Title: Secreted proteins of human MDA-MB-231 and MDA-MB-468 breast cancer cells after protein kinase D inhibition

Conditioned serum-free medium was collected from two triple-negative breast cancer cell lines. MDA-MB-231 is a mesenchymal-like line and MDA-MB-468 is a basal epithelial-like line, both derived from metastatic sites. Cells were left untreated or were exposed to the pan-protein kinase D inhibitor CRT0066101, either at 2.5 µM for 2 h or at 1 µM for 8 h, then placed in fresh serum-free medium to complete 24 h. Protein kinase D controls the fission of cargo vesicles at the trans-Golgi network and so regulates classical secretion.

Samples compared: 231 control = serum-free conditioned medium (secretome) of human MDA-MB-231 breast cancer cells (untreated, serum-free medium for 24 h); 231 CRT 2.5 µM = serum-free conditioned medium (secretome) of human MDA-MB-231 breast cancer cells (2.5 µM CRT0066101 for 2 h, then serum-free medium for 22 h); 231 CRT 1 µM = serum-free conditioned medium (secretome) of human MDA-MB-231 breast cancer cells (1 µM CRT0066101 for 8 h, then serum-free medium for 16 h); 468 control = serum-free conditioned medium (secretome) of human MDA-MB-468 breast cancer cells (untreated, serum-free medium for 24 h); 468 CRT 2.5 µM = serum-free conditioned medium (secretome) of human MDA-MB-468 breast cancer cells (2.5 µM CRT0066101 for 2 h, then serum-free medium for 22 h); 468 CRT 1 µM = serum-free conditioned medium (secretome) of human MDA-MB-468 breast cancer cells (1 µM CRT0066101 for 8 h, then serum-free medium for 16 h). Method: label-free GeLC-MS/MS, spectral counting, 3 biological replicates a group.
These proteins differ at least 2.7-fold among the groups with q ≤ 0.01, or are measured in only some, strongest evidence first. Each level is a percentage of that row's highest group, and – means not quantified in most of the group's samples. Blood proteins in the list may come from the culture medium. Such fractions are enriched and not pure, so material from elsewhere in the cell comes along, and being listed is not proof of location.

Symbol,231 control,231 CRT 2.5 µM,231 CRT 1 µM,468 control,468 CRT 2.5 µM,468 CRT 1 µM
SERPINA3,1,1,2,100,51,79
FLNC,91,83,100,1,–,–
ST14,–,1,3,100,41,53
FBLN1,2,2,3,100,75,94
PTGFRN,1,2,2,100,77,86
KLK5,–,–,2,99,62,100
DDR1,2,2,3,100,68,80
COL6A1,100,75,97,2,–,–
CP,6,2,2,100,62,71
GRN,75,76,100,3,6,2
ISYNA1,2,2,3,100,92,88
ECM1,85,65,100,8,2,4
LANCL2,3,3,3,78,90,100
PCDH1,3,2,6,100,48,85
RARRES1,5,2,4,83,68,100
KLK10,–,2,3,84,75,100
PLAT,100,77,91,3,–,–
NOTCH3,–,–,2,100,84,97
VIM,83,86,100,2,3,6
LAMA4,–,3,3,100,58,89
SEMA3F,6,3,6,100,62,65
AZGP1,4,4,7,96,81,100
ANXA8L1,7,3,5,100,89,96
TACSTD2,6,3,10,100,55,54
S100A8,3,2,4,90,85,100
KLK6,–,3,5,100,74,99
PI3,5,2,7,82,68,100
IGFBP7,81,75,100,8,5,15
C4B,10,4,3,100,64,61
OLFML3,7,3,6,100,31,73
ASS1,4,3,9,86,94,100
FABP5,97,90,100,8,5,11
LSR,6,7,10,100,81,92
FGFBP1,–,2,6,94,63,100
SLPI,10,6,5,88,62,100
LRG1,14,4,7,100,57,82
EPCAM,8,7,7,100,71,87
TPM1,7,10,13,100,94,93
DSP,6,8,10,100,85,60
CRABP2,9,8,8,83,77,100
CADM4,7,6,10,100,100,70
AKR1B10,4,9,8,94,100,99
S100A9,–,4,5,52,69,100
EGFR/ERBB2,10,10,11,100,90,100
PTPN11,100,85,60,18,8,7
EXT2,100,86,99,34,8,23
PLAU,100,78,87,14,6,8
IMPA1,83,95,100,9,7,–
CTSL/CTSK,100,90,93,11,9,10
AXL,92,75,100,5,–,13
LAMC2,100,87,98,30,10,14
SGSH,99,95,100,6,21,8
C1R,100,63,84,17,2,13
PRSS23,100,100,88,17,7,6
IGFBP2,7,–,5,100,84,87
SLC44A2,–,–,5,81,100,95
MAN2B1,90,83,100,9,21,19
PLOD2,100,57,63,14,8,8
SEMA3E,–,5,–,100,59,53
GLB1,90,99,100,11,9,11
ISG15,98,82,100,9,13,25
FRAS1,100,64,80,10,9,17
CSF1,100,71,86,12,14,10
IGFBP1,100,65,90,5,7,22
QSOX2,100,71,59,8,5,7
COL4A2,100,65,79,10,5,10
ITGB1,100,87,90,19,12,6
NEO1,100,84,99,37,7,13
CDH1,15,8,14,100,68,96
PHGDH,12,16,7,94,86,100
LFNG,80,58,100,6,–,8
GBA1,100,76,79,21,11,19
CTSF,89,76,100,11,13,13
ANXA11/ANXA13,6,–,8,75,100,63
ITGA2,93,77,100,8,–,–
EPHB3,6,–,–,100,81,68
IARS2,100,98,76,6,13,9
EDIL3,100,77,79,6,–,–
PTPRF,12,11,13,100,45,52
ADGRG1,7,7,14,100,50,35
NHERF1,15,17,23,84,96,100
PSAP,81,84,100,17,16,15
CTSA,98,88,100,15,18,20
SEMA3C,100,53,62,47,16,6
PSPH,14,20,20,71,94,100
GUSB,100,71,88,13,15,13
SRSF6,17,7,10,81,58,100
GNAI3,7,8,10,95,100,77
PLSCR1,11,9,–,100,78,77
GNS,93,81,100,15,19,23
PLBD2,100,85,93,17,14,11
CPE,100,75,64,7,6,–
TGFB1,100,77,88,8,–,–
EPHA2/EPHA8,100,70,73,14,7,13
CST1,100,72,86,3,–,8
GALNT10/GALNTL6,100,88,100,31,12,12
MANBA,100,53,73,27,8,–
TPP1,88,85,100,20,12,25
CD14,14,11,10,100,84,61
CELSR2,8,5,10,100,23,28
CD82,20,13,25,100,85,93
MOV10,–,7,–,100,97,57
VLDLR,11,6,–,100,34,30
CPA4,11,15,10,97,47,100
ITGA3,78,94,100,10,9,–
CST3,99,86,100,8,7,11
PTPRS,87,73,100,73,11,–
ARRDC1,9,–,14,100,78,100
IGFBP3,18,8,8,100,50,73
ENO2,86,100,95,16,14,20
RTN4R,–,–,8,100,44,54
CPD,100,59,52,11,9,8
LGMN,100,89,92,21,17,26
TNKS1BP1,12,11,8,83,100,76
AP2A2,100,83,63,15,12,–
CAPN2,99,100,83,29,28,18
MGP,8,–,10,68,100,79
AGA,85,79,100,14,16,15
DIP2B,–,5,5,100,43,28
ANXA6,100,84,73,14,11,7
LIPA,100,87,83,13,–,–
NRP1,100,77,90,42,14,18
GBE1,92,87,100,24,23,10
IDS,91,74,100,16,11,29
MYO1B,10,6,–,100,67,49
JUP,11,21,28,100,82,65
MYH14,15,14,13,100,83,56
DSC2,16,19,16,100,88,95
ASAH1,82,95,100,18,16,15
LOX,100,88,71,20,9,–
SPINT1,25,24,28,98,79,100
GLUL,9,8,–,100,64,42
HNRNPUL2,20,18,23,86,92,100
UAP1,75,100,79,–,10,–
PTPRG,100,90,70,50,12,17
CTSZ,98,93,100,29,21,41
FN1,92,80,100,29,13,26
PAM,100,73,69,48,19,13
QPCT,100,79,51,12,14,15
TGFBI,100,68,78,35,14,19
COL4A1/COL4A5,91,72,100,18,18,25
AIFM1,21,25,14,65,100,60
CALU,88,100,78,15,11,15
FUCA1,84,81,100,14,22,12
HSPA9,100,90,74,22,40,21
CD55,100,89,96,15,14,23
BCAM,19,17,26,93,100,69
MRI1,8,25,13,69,66,100
CTSD,100,93,99,33,28,31
ECPAS,100,97,92,26,21,16
OSBP/OSBP2,32,45,11,100,94,43
PNPO,99,83,100,18,22,23
GALNT2,100,69,60,27,16,10
GMDS,17,18,20,79,95,100
IGFBP4,100,84,94,31,22,46
ROBO1/ROBO2,14,13,16,100,25,29
LOXL2,100,84,80,46,22,40
SH3BGRL,100,76,47,12,20,21
MYH10,22,27,13,100,78,47
UGDH,100,87,51,14,13,–
QNG1,83,100,92,14,17,16
AKR1C1,28,18,37,92,91,100
CD46,21,16,19,66,100,97
GBP1/GBP3,83,100,80,12,24,16
P3H1,100,76,80,29,14,27
CPVL,100,86,96,27,25,23
EFHD2,95,100,97,14,13,–
CLN5,100,64,92,23,16,15
AP2B1,100,97,87,57,43,22
FTH1,77,81,100,22,21,32
SELENBP1,23,18,11,89,96,100
LIF,–,–,–,100,13,19
GLA,100,66,76,24,22,15
EXT1/EXTL1,100,93,94,37,19,21
SMPD1,100,74,85,20,18,19
PGRMC1,11,10,18,40,100,75
NT5DC1,20,26,11,94,100,76
RPS10/RPS10P5,83,85,100,10,28,34
IARS1,95,97,100,26,37,17
MSH2,15,15,19,100,56,99
SEC23A,92,90,100,17,33,17
ANXA7,8,–,18,48,56,100
BAG6,14,13,14,100,52,90
MAN2A1,100,85,95,30,18,33
CTSB,88,95,100,31,35,29
OXCT1/OXCT2,22,12,–,58,68,100
PRCP,100,75,94,27,27,25
CTNNB1,17,21,29,100,53,53
CD44,29,26,27,94,72,100
SOD2,100,91,73,21,29,27
GAS6,100,88,99,13,27,33
LCN2,17,18,24,100,76,81
CTSS,85,90,100,30,24,23
CPNE8/CPNE5/CPNE9/…,34,27,22,100,78,11
MAPK14,78,91,100,28,13,27
ANXA3,33,23,27,65,58,100
SWAP70,95,100,81,12,30,31
PTPRK,25,20,33,100,69,79
LMAN2,38,26,36,100,69,78
CAT,26,24,27,80,100,88
SIAE,71,76,100,21,22,27
NECTIN1,–,–,–,100,22,28
SART3,97,83,100,57,17,17
SLITRK6,10,–,–,100,22,47
EPHB4,21,15,13,100,70,52
H3C1/H3C15/H3-3A/…,19,22,29,84,74,100
NUCB1,100,77,86,24,23,27
PTMA,27,24,32,100,62,99
HSPG2,100,81,87,28,13,29
MGAT5/CCDC126,100,84,88,28,19,18
SEMA7A,100,87,96,57,20,33
DPP9,85,100,88,16,27,20
GATD3,14,13,12,44,100,63
TRIM25,76,85,100,20,16,22
PLXNB2,24,26,21,100,66,57
PLIN3,91,100,59,23,30,11
COCH,100,62,72,37,15,24
LMNB1,32,44,52,83,100,87
DBN1,33,21,24,100,54,67
FSCN1,100,91,83,32,25,23
DCBLD1,23,13,13,100,53,17
ANXA4,24,13,10,29,76,100
GCNT2,100,65,55,45,18,–
SRM,100,88,79,28,29,26
PRDX3,100,74,62,18,31,19
LTBP1,100,84,85,53,34,29
SRSF2/SRSF8,31,14,14,100,48,92
MYO18A,15,40,38,91,100,26
IGFBPL1,100,87,74,50,29,46
HEXA,91,71,100,38,41,28
PDXK,30,27,37,73,91,100
OSMR,100,66,74,67,16,56
KPNA2,100,83,73,40,21,21
NOTCH2/NOTCH2NLC/NOTCH2NLB/…,89,80,100,76,61,17
AP1G1,90,90,100,72,83,24
DDX17,35,33,30,76,100,58
NT5E,100,88,96,50,32,25
PLD3,83,82,100,–,19,24
HSPA13,100,62,56,34,27,31
NEU1,95,90,100,41,36,29
PLOD3,85,71,100,40,33,29
HMGCS1/HMGCS2,26,25,27,100,90,95
ACAT1,100,98,93,19,22,–
USP14,36,43,46,98,99,100
ATP1A1/ATP1A3,31,29,37,86,85,100
PPA2,100,78,50,14,14,16
TNFRSF21,95,66,100,31,23,63
TIMP1,100,90,89,36,30,35
SFN,23,29,47,77,82,100
ELP1,74,78,100,21,19,–
ITGA6,98,95,100,61,20,–
IGSF8,24,16,16,85,69,100
CTBS,100,75,62,21,16,14
BSG,80,100,95,45,24,20
VAT1,96,90,100,31,37,32
GLG1,85,100,86,35,39,25
KYAT3,27,30,27,83,93,100
FUBP1,32,38,45,100,87,85
PLOD1,100,76,84,35,34,29
EIF4G1,99,100,80,43,51,23
PDLIM5,99,100,98,32,42,30
PYGB,90,82,100,46,41,32
MCAM,97,100,86,–,20,–
ERAP2,58,100,48,–,15,19
NAA25,100,79,78,52,48,21
PRKAR1A,35,30,35,100,100,79
FUCA2,85,76,100,36,33,32
ATP1B3,32,21,24,100,94,82
USP15,93,80,100,16,15,26
MANF,100,95,83,18,26,29
MPZL1,23,18,35,73,56,100
CXCL8,100,52,66,30,18,20
MCM6,25,39,46,71,74,100
UGP2,38,35,36,77,79,100
CDC37,50,40,34,94,100,94
UBA2,30,41,25,100,86,92
CUL2,64,100,74,92,52,23
SPAG9,84,97,100,20,21,–
PDLIM7,89,100,60,47,33,22
CFL2,91,86,100,24,32,28
CAST,27,28,23,100,84,80
CRISPLD2/PI15,–,–,–,100,34,75
NAGLU,59,53,100,37,29,30
CORO1C/CORO6,100,87,88,37,40,43
XRN2,83,100,72,43,48,24
KLC1,70,87,100,–,22,32
GSN/DNAI7,50,32,45,100,79,96
ITGB4,100,56,95,26,23,24
RABGGTA,83,76,100,–,80,19
ANG,100,57,55,53,19,36
SRSF7,34,20,24,96,68,100
PLA2G15,82,76,100,51,25,21
MAP4,67,71,100,38,25,32
SEMA4B,96,100,95,60,39,28
APIP,32,25,31,33,100,69
SCPEP1,100,63,68,42,20,20
IL6ST,100,58,68,26,–,–
LGALS1,100,89,90,21,30,31
F11R,33,37,23,95,100,61
FAM3C,94,100,82,39,52,28
VASN,57,43,58,100,31,60
AGL,57,41,26,98,100,54
ANKFY1,90,100,71,–,25,–
GNPNAT1,100,85,71,21,31,24
IMPDH2,86,90,100,31,40,33
TXN,100,79,79,27,25,35
TNC,40,27,22,100,36,70
SDC1,31,25,41,87,68,100
RPS5,84,98,100,25,44,52
NUMA1,29,36,30,100,89,81
GSTO1,69,100,87,43,37,50
RNASET2,100,87,95,52,30,63
CSTF3,79,91,100,54,56,26
GCLC,31,29,28,100,100,74
NIBAN2,88,100,78,81,62,26
CAPG,93,100,93,33,49,42
STMN1,33,25,49,64,60,100
EHD1,41,42,26,81,100,60
ACP1,35,31,42,67,59,100
CKAP5,92,100,69,58,51,33
CYRIB,100,78,100,67,49,27
CD59,32,31,43,91,89,100
PURB/PURG,27,26,39,83,89,100
GOLM1,76,72,100,37,29,42
SERPINH1,87,100,65,34,34,36
MACROH2A1,30,40,34,62,100,79
PPIF,95,100,87,–,45,26
GPC1,100,82,87,96,37,35
KARS1,38,32,33,100,71,84
UCHL3,87,91,100,38,44,32
ECH1,39,36,27,100,67,84
B4GALT5/B4GALT6,80,99,100,45,35,39
CTNND1,–,–,–,100,62,31
MARCKS,31,30,49,98,100,71
GMFB,94,100,93,45,40,35
DKK1/DKK2,57,55,100,32,–,–
ADAM10,47,44,36,100,73,77
PTK7,36,34,40,100,47,46
PTPRJ,91,77,100,57,38,31
DNMT1,39,34,46,87,77,100
MACF1,100,96,88,42,55,32
MAN1A1,35,31,37,100,75,64
SF3A1,34,62,50,96,96,100
ITGAV,40,34,32,100,57,65
AP2A1,80,100,81,46,69,36
H2BC13/H2BC14/H2BC15/…,33,35,55,71,81,100
CORO1B,56,39,37,99,93,100
VCP,34,35,39,100,84,87
LASP1,93,100,77,34,59,50
AP1B1,76,68,44,100,83,37
TSG101,40,44,36,83,100,57

Most of the variation separates the two cell lines rather than the treatments. MDA-MB-231 medium is rich in vimentin, collagen VI, tissue plasminogen activator and progranulin. MDA-MB-468 medium carries kallikreins 5, 6 and 10, TACSTD2 (Trop-2), elafin and S100A8, which fits its epithelial character; conditioned medium also contains intracellular proteins released from cells.